## Lactate and TCA cycle acids in wild-type and gasdermin D knockout mouse bone marrow-derived macrophages during NLRP3 inflammasome activation

Bone marrow-derived macrophages from wild-type and gasdermin D (GSDMD) knockout mice were either left untreated, primed with LPS, or primed with LPS and then stimulated with 5 mM ATP for 30 minutes to activate the NLRP3 inflammasome. The last of these conditions was also run with and without JX06, an inhibitor of pyruvate dehydrogenase kinase, the enzyme that switches off pyruvate dehydrogenase and so limits pyruvate oxidation to acetyl-CoA. The study reports that JX06 dampens the inflammasome independently of this canonical role. GSDMD is the pore-forming protein that executes pyroptosis, so knockout cells do not undergo inflammasome-driven lysis. Lactate and tricarboxylic acid cycle intermediates were quantified by targeted LC-MS/MS.

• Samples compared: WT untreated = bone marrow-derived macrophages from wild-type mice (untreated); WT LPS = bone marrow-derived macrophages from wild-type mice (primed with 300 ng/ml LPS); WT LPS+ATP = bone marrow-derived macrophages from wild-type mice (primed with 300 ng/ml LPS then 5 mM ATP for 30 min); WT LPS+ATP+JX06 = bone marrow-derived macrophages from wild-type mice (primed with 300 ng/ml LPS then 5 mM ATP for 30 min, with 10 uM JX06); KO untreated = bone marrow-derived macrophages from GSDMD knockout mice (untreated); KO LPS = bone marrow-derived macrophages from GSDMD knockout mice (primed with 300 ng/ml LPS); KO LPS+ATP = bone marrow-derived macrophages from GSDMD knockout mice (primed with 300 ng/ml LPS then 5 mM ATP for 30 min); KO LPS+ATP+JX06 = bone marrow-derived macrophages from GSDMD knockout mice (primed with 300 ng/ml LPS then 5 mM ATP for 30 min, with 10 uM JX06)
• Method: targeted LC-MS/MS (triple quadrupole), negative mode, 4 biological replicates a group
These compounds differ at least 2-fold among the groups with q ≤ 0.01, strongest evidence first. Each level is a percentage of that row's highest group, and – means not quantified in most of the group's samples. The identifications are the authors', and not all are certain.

| Compound | WT untreated | WT LPS | WT LPS+ATP | WT LPS+ATP+JX06 | KO untreated | KO LPS | KO LPS+ATP | KO LPS+ATP+JX06 |
| --- | --- | --- | --- | --- | --- | --- | --- | --- |
| Lactic acid | 13 | 49 | 38 | 23 | 21 | 100 | 28 | 37 |
| Fumaric acid | 24 | 49 | 73 | 51 | 21 | 70 | 89 | 100 |
| Succinic acid | 32 | 70 | 100 | 52 | 26 | 69 | 61 | 70 |
| Malic acid | 34 | 70 | 100 | 76 | 37 | 97 | 80 | 91 |
| Citric acid or Isocitric acid | 30 | 42 | 40 | 36 | 44 | 71 | 62 | 100 |

Succinate and malate rise with LPS priming in both genotypes and are highest in wild-type cells given LPS and ATP. This fits the well-known accumulation of succinate in LPS-activated macrophages. Lactate is highest in knockout cells primed with LPS alone, about twice the wild-type LPS level.